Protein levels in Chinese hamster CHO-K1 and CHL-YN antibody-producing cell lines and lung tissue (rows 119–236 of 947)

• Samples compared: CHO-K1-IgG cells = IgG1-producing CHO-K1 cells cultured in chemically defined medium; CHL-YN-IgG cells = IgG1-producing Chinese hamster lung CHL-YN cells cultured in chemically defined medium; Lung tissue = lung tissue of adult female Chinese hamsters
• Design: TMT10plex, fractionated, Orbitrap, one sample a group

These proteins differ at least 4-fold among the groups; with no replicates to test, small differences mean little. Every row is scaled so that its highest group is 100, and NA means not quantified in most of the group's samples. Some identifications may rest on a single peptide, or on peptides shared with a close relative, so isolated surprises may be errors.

XP_027266183.1 (desmoplakin isoform X2): CHO-K1-IgG cells = 8, CHL-YN-IgG cells = 9, Lung tissue = 100; XP_027283859.1 (membrane primary amine oxidase): CHO-K1-IgG cells = 6, CHL-YN-IgG cells = 6, Lung tissue = 100; ERE66872.1 (GTPase IMAP family member 4-like protein): CHO-K1-IgG cells = 5, CHL-YN-IgG cells = 5, Lung tissue = 100; XP_027249267.1 (platelet glycoprotein 4): CHO-K1-IgG cells = 19, CHL-YN-IgG cells = 44, Lung tissue = 100; XP_035306499.1 (protein S100-A9): CHO-K1-IgG cells = 7, CHL-YN-IgG cells = 7, Lung tissue = 100; XP_027264112.1 (uteroglobin): CHO-K1-IgG cells = 5, CHL-YN-IgG cells = 6, Lung tissue = 100; XP_035304914.1 (murinoglobulin-1-like isoform X2): CHO-K1-IgG cells = 8, CHL-YN-IgG cells = 7, Lung tissue = 100; XP_027289026.1 (amine oxidase [flavin-containing] A): CHO-K1-IgG cells = 24, CHL-YN-IgG cells = 31, Lung tissue = 100; ERE72983.1 (serpin A9): CHO-K1-IgG cells = 6, CHL-YN-IgG cells = 5, Lung tissue = 100; XP_035301288.1 (KN motif and ankyrin repeat domain-containing protein 3 isoform X2): CHO-K1-IgG cells = 9, CHL-YN-IgG cells = 10, Lung tissue = 100; XP_007648552.1 (dehydrodolichyl diphosphate synthase complex subunit DHDDS isoform X1): CHO-K1-IgG cells = 19, CHL-YN-IgG cells = 14, Lung tissue = 100; XP_027244609.2 (heat shock 70 kDa protein 1A isoform X2): CHO-K1-IgG cells = 7, CHL-YN-IgG cells = 12, Lung tissue = 100; ERE78118.1 (histone H1.5-like protein): CHO-K1-IgG cells = 13, CHL-YN-IgG cells = 100, Lung tissue = 43; ERE83791.1 (centrosomal protein): CHO-K1-IgG cells = 11, CHL-YN-IgG cells = 9, Lung tissue = 100; ERE71711.1 (myosin regulatory light polypeptide 9-like protein): CHO-K1-IgG cells = 16, CHL-YN-IgG cells = 12, Lung tissue = 100; PCNA (Proliferating cell nuclear antigen): CHO-K1-IgG cells = 54, CHL-YN-IgG cells = 100, Lung tissue = 23; XP_027275687.1 (laminin subunit alpha-5): CHO-K1-IgG cells = 17, CHL-YN-IgG cells = 16, Lung tissue = 100; XP_027266547.1 (coactosin-like protein): CHO-K1-IgG cells = 16, CHL-YN-IgG cells = 5, Lung tissue = 100; XP_035307570.1 (cingulin isoform X2): CHO-K1-IgG cells = 9, CHL-YN-IgG cells = 10, Lung tissue = 100.
XP_027276660.1 (electron transfer flavoprotein subunit beta): CHO-K1-IgG cells = 14, CHL-YN-IgG cells = 81, Lung tissue = 100; XP_035301784.1 (A-kinase anchor protein 5 isoform X1): CHO-K1-IgG cells = 5, CHL-YN-IgG cells = 5, Lung tissue = 100; XP_027277774.1 (myelin expression factor 2 isoform X2): CHO-K1-IgG cells = 13, CHL-YN-IgG cells = 100, Lung tissue = 28; XP_027283871.1 (synaptic vesicle membrane protein VAT-1 homolog isoform X2): CHO-K1-IgG cells = 71, CHL-YN-IgG cells = 16, Lung tissue = 100; XP_027266939.1 (tropomodulin-3 isoform X2): CHO-K1-IgG cells = 28, CHL-YN-IgG cells = 21, Lung tissue = 100; XP_035302517.1 (ras-interacting protein 1 isoform X2): CHO-K1-IgG cells = 11, CHL-YN-IgG cells = 8, Lung tissue = 100; ERE66328.1 (macrophage-capping protein): CHO-K1-IgG cells = 100, CHL-YN-IgG cells = 19, Lung tissue = 39; XP_027242841.1 (cell growth-regulating nucleolar protein): CHO-K1-IgG cells = 90, CHL-YN-IgG cells = 100, Lung tissue = 20; XP_007648327.1 (enoyl-CoA delta isomerase 1, mitochondrial isoform X1): CHO-K1-IgG cells = 27, CHL-YN-IgG cells = 19, Lung tissue = 100; XP_027263160.1 (delta-1-pyrroline-5-carboxylate synthase isoform X1): CHO-K1-IgG cells = 21, CHL-YN-IgG cells = 100, Lung tissue = 37; XP_027279476.1 (erythrocyte band 7 integral membrane protein): CHO-K1-IgG cells = 5, CHL-YN-IgG cells = 5, Lung tissue = 100; ERE71221.1 (endoglin): CHO-K1-IgG cells = 41, CHL-YN-IgG cells = 12, Lung tissue = 100; XP_003514774.1 (endothelial cell-selective adhesion molecule): CHO-K1-IgG cells = 4, CHL-YN-IgG cells = 4, Lung tissue = 100; XP_027246901.1 (ADP/ATP translocase 1 isoform X2): CHO-K1-IgG cells = 8, CHL-YN-IgG cells = 46, Lung tissue = 100; XP_035302338.1 (myosin-binding protein C, cardiac-type): CHO-K1-IgG cells = 6, CHL-YN-IgG cells = 7, Lung tissue = 100; XP_035298105.1 (coronin-1A): CHO-K1-IgG cells = 10, CHL-YN-IgG cells = 11, Lung tissue = 100; XP_027283085.1 (serine hydroxymethyltransferase, cytosolic): CHO-K1-IgG cells = 46, CHL-YN-IgG cells = 100, Lung tissue = 23; EGW05293.1 (Protein phosphatase 1 regulatory subunit 1B): CHO-K1-IgG cells = 3, CHL-YN-IgG cells = 3, Lung tissue = 100; XP_027248320.1 (mitochondrial 10-formyltetrahydrofolate dehydrogenase): CHO-K1-IgG cells = 20, CHL-YN-IgG cells = 100, Lung tissue = 39.
XP_027257940.1 (myristoylated alanine-rich C-kinase substrate isoform X2): CHO-K1-IgG cells = 5, CHL-YN-IgG cells = 9, Lung tissue = 100; XP_035299686.1 (cingulin-like protein 1): CHO-K1-IgG cells = 6, CHL-YN-IgG cells = 8, Lung tissue = 100; ERE88812.1 (complement factor B): CHO-K1-IgG cells = 8, CHL-YN-IgG cells = 9, Lung tissue = 100; XP_027271223.1 (catenin beta-1): CHO-K1-IgG cells = 11, CHL-YN-IgG cells = 8, Lung tissue = 100; XP_027265301.1 (histone H1.4 isoform X2): CHO-K1-IgG cells = 10, CHL-YN-IgG cells = 54, Lung tissue = 100; XP_027260744.1 (hemopexin): CHO-K1-IgG cells = 6, CHL-YN-IgG cells = 6, Lung tissue = 100; XP_035304663.1 (L-lactate dehydrogenase B chain): CHO-K1-IgG cells = 6, CHL-YN-IgG cells = 6, Lung tissue = 100; ERE91495.1 (vitamin D-binding protein): CHO-K1-IgG cells = 4, CHL-YN-IgG cells = 4, Lung tissue = 100; ERE72483.1 (dimethylaniline monooxygenase): CHO-K1-IgG cells = 5, CHL-YN-IgG cells = 5, Lung tissue = 100; XP_027256180.1 (perilipin-2 isoform X1): CHO-K1-IgG cells = 25, CHL-YN-IgG cells = 100, Lung tissue = 28; XP_027281409.1 (envoplakin isoform X2): CHO-K1-IgG cells = 7, CHL-YN-IgG cells = 8, Lung tissue = 100; ERE87154.1 (plasmalemma vesicle-associated protein): CHO-K1-IgG cells = 8, CHL-YN-IgG cells = 8, Lung tissue = 100; ERE78020.1 (sulfotransferase 1A1-like protein, partial): CHO-K1-IgG cells = 4, CHL-YN-IgG cells = 4, Lung tissue = 100; ERE69005.1 (apolipoprotein): CHO-K1-IgG cells = 9, CHL-YN-IgG cells = 9, Lung tissue = 100; ERE88590.1 (formin-binding protein 1-like isoform 1): CHO-K1-IgG cells = 26, CHL-YN-IgG cells = 9, Lung tissue = 100; XP_027272538.1 (creatine kinase B-type isoform X2): CHO-K1-IgG cells = 15, CHL-YN-IgG cells = 100, Lung tissue = 49; ERE80724.1 (histone H2A type 1-F-like protein): CHO-K1-IgG cells = 5, CHL-YN-IgG cells = 12, Lung tissue = 100; XP_027243548.1 (myomesin-2): CHO-K1-IgG cells = 9, CHL-YN-IgG cells = 9, Lung tissue = 100; XP_027257942.1 (laminin subunit alpha-4 isoform X2): CHO-K1-IgG cells = 5, CHL-YN-IgG cells = 5, Lung tissue = 100.
ERE80597.1 (guanine nucleotide binding protein alpha O): CHO-K1-IgG cells = 15, CHL-YN-IgG cells = 6, Lung tissue = 100; XP_027259687.1 (myoglobin): CHO-K1-IgG cells = 3, CHL-YN-IgG cells = 3, Lung tissue = 100; XP_027252451.1 (keratin, type I cytoskeletal 18): CHO-K1-IgG cells = 7, CHL-YN-IgG cells = 8, Lung tissue = 100; XP_027245183.1 (DNA topoisomerase 2-beta isoform X2): CHO-K1-IgG cells = 18, CHL-YN-IgG cells = 22, Lung tissue = 100; XP_035301559.1 (spectrin alpha chain, erythrocytic 1 isoform X3): CHO-K1-IgG cells = 8, CHL-YN-IgG cells = 9, Lung tissue = 100; ERE66553.1 (tyrosine-protein phosphatase non-receptor type 6 isoform 1): CHO-K1-IgG cells = 5, CHL-YN-IgG cells = 5, Lung tissue = 100; XP_035296167.1 (laminin subunit alpha-3 isoform X2): CHO-K1-IgG cells = 5, CHL-YN-IgG cells = 6, Lung tissue = 100; XP_027259039.1 (tropomyosin beta chain isoform X5): CHO-K1-IgG cells = 10, CHL-YN-IgG cells = 6, Lung tissue = 100; XP_007648603.1 (epidermal growth factor receptor kinase substrate 8-like protein 2): CHO-K1-IgG cells = 9, CHL-YN-IgG cells = 8, Lung tissue = 100; XP_035297372.1 (LIM zinc-binding domain-containing Nebulette isoform X2): CHO-K1-IgG cells = 5, CHL-YN-IgG cells = 5, Lung tissue = 100; XP_027283877.1 (proteasome activator complex subunit 3): CHO-K1-IgG cells = 73, CHL-YN-IgG cells = 100, Lung tissue = 25; XP_027262836.1 (gamma-adducin isoform X4): CHO-K1-IgG cells = 32, CHL-YN-IgG cells = 14, Lung tissue = 100; XP_003505802.1 (prolargin): CHO-K1-IgG cells = 13, CHL-YN-IgG cells = 12, Lung tissue = 100; XP_027256635.1 (dihydropyrimidinase-related protein 3 isoform X2): CHO-K1-IgG cells = 6, CHL-YN-IgG cells = 6, Lung tissue = 100; XP_027267374.1 (KN motif and ankyrin repeat domain-containing protein 2): CHO-K1-IgG cells = 25, CHL-YN-IgG cells = 21, Lung tissue = 100; XP_035304031.1 (carbonic anhydrase 4): CHO-K1-IgG cells = 5, CHL-YN-IgG cells = 24, Lung tissue = 100; XP_035299849.1 (dystroglycan): CHO-K1-IgG cells = 29, CHL-YN-IgG cells = 23, Lung tissue = 100; XP_027245574.1 (zyxin isoform X2): CHO-K1-IgG cells = 21, CHL-YN-IgG cells = 22, Lung tissue = 100; XP_007644469.1 (sodium channel protein type 7 subunit alpha isoform X1): CHO-K1-IgG cells = 4, CHL-YN-IgG cells = 4, Lung tissue = 100.
XP_027262343.1 (retinal dehydrogenase 1): CHO-K1-IgG cells = 6, CHL-YN-IgG cells = 7, Lung tissue = 100; ERE72904.1 (MAGUK subfamily member 5): CHO-K1-IgG cells = 29, CHL-YN-IgG cells = 15, Lung tissue = 100; EGW05641.1 (Serotransferrin): CHO-K1-IgG cells = 5, CHL-YN-IgG cells = 6, Lung tissue = 100; XP_027243107.1 (SEC14-like protein 4): CHO-K1-IgG cells = 5, CHL-YN-IgG cells = 6, Lung tissue = 100; NP_001233619.1 (intercellular adhesion molecule 1 precursor): CHO-K1-IgG cells = 73, CHL-YN-IgG cells = 21, Lung tissue = 100; XP_027251223.1 (chitinase-like protein 4): CHO-K1-IgG cells = 8, CHL-YN-IgG cells = 8, Lung tissue = 100; XP_035308078.1 (pulmonary surfactant-associated protein D): CHO-K1-IgG cells = 9, CHL-YN-IgG cells = 8, Lung tissue = 100; ERE76849.1 (thymosin beta-4-like protein): CHO-K1-IgG cells = 11, CHL-YN-IgG cells = 6, Lung tissue = 100; XP_003501314.1 (retinoic acid-induced protein 3 isoform X1): CHO-K1-IgG cells = 5, CHL-YN-IgG cells = 4, Lung tissue = 100; XP_035307333.1 (15-hydroxyprostaglandin dehydrogenase): CHO-K1-IgG cells = 7, CHL-YN-IgG cells = 7, Lung tissue = 100; XP_027280096.1 (collagen alpha-1(I) chain): CHO-K1-IgG cells = 2, CHL-YN-IgG cells = 3, Lung tissue = 100; XP_027267885.1 (oligoribonuclease, mitochondrial isoform X1): CHO-K1-IgG cells = 100, CHL-YN-IgG cells = 35, Lung tissue = 23; XP_016834489.1 (aldehyde dehydrogenase family 3 member A2 isoform X1): CHO-K1-IgG cells = 21, CHL-YN-IgG cells = 32, Lung tissue = 100; ERE90328.1 (non-muscle caldesmon-like protein): CHO-K1-IgG cells = 6, CHL-YN-IgG cells = 7, Lung tissue = 100; XP_027247158.1 (filamin-C isoform X3): CHO-K1-IgG cells = 70, CHL-YN-IgG cells = 17, Lung tissue = 100; XP_027278025.1 (thrombospondin-1 isoform X1): CHO-K1-IgG cells = 26, CHL-YN-IgG cells = 15, Lung tissue = 100; XP_035299578.1 (alpha-crystallin B chain): CHO-K1-IgG cells = 3, CHL-YN-IgG cells = 3, Lung tissue = 100; XP_035296421.1 (occludin isoform X1): CHO-K1-IgG cells = 5, CHL-YN-IgG cells = 5, Lung tissue = 100; XP_027286208.1 (cytochrome P450 2A3 isoform X2): CHO-K1-IgG cells = 9, CHL-YN-IgG cells = 7, Lung tissue = 100.
XP_003511834.1 (spectrin alpha chain, non-erythrocytic 1 isoform X1): CHO-K1-IgG cells = 7, CHL-YN-IgG cells = 8, Lung tissue = 100; XP_027280299.1 (EMILIN-1 isoform X1): CHO-K1-IgG cells = 9, CHL-YN-IgG cells = 6, Lung tissue = 100; ERE91721.1 (myosin light polypeptide 6): CHO-K1-IgG cells = 10, CHL-YN-IgG cells = 10, Lung tissue = 100; XP_007652935.2 (beta-parvin isoform X1): CHO-K1-IgG cells = 26, CHL-YN-IgG cells = 14, Lung tissue = 100; XP_035306384.1 (palladin isoform X2): CHO-K1-IgG cells = 26, CHL-YN-IgG cells = 8, Lung tissue = 100; ERE88008.1 (EF-HAND 2 containing protein): CHO-K1-IgG cells = 24, CHL-YN-IgG cells = 24, Lung tissue = 100; XP_027248180.1 (tetraspanin-8): CHO-K1-IgG cells = 2, CHL-YN-IgG cells = 2, Lung tissue = 100; XP_035299681.1 (talin-2 isoform X1): CHO-K1-IgG cells = 46, CHL-YN-IgG cells = 20, Lung tissue = 100; XP_027287488.1 (beta-1-syntrophin): CHO-K1-IgG cells = 8, CHL-YN-IgG cells = 10, Lung tissue = 100; NP_001230986.1 (guanine nucleotide-binding protein subunit alpha-13): CHO-K1-IgG cells = 21, CHL-YN-IgG cells = 19, Lung tissue = 100; ERE75059.1 (lactotransferrin): CHO-K1-IgG cells = 6, CHL-YN-IgG cells = 7, Lung tissue = 100; ERE70265.1 (prothrombin): CHO-K1-IgG cells = 4, CHL-YN-IgG cells = 4, Lung tissue = 100; ERE74382.1 (plasma membrane calcium-transporting ATPase 4-like isoform 2): CHO-K1-IgG cells = 13, CHL-YN-IgG cells = 9, Lung tissue = 100; XP_027265931.1 (spondin-1 isoform X2): CHO-K1-IgG cells = 6, CHL-YN-IgG cells = 7, Lung tissue = 100; XP_027274173.2 (arginase-2, mitochondrial): CHO-K1-IgG cells = 19, CHL-YN-IgG cells = 100, Lung tissue = 41; XP_027267013.1 (myocardial zonula adherens protein isoform X1): CHO-K1-IgG cells = 9, CHL-YN-IgG cells = 8, Lung tissue = 100; XP_027255338.1 (syntaxin-12): CHO-K1-IgG cells = 33, CHL-YN-IgG cells = 22, Lung tissue = 100; ERE79512.1 (sickle tail protein): CHO-K1-IgG cells = 8, CHL-YN-IgG cells = 10, Lung tissue = 100; XP_027246972.1 (acid ceramidase isoform X2): CHO-K1-IgG cells = 39, CHL-YN-IgG cells = 23, Lung tissue = 100.
XP_035301174.1 (core histone macro-H2A.1 isoform X1): CHO-K1-IgG cells = 12, CHL-YN-IgG cells = 14, Lung tissue = 100; XP_035297641.1 (actin-binding LIM protein 1 isoform X13): CHO-K1-IgG cells = 5, CHL-YN-IgG cells = 6, Lung tissue = 100; ERE82604.1 (tubulin polymerization-promoting protein): CHO-K1-IgG cells = 8, CHL-YN-IgG cells = 10, Lung tissue = 100; XP_027270130.1 (solute carrier organic anion transporter family member 2A1): CHO-K1-IgG cells = 3, CHL-YN-IgG cells = 3, Lung tissue = 100.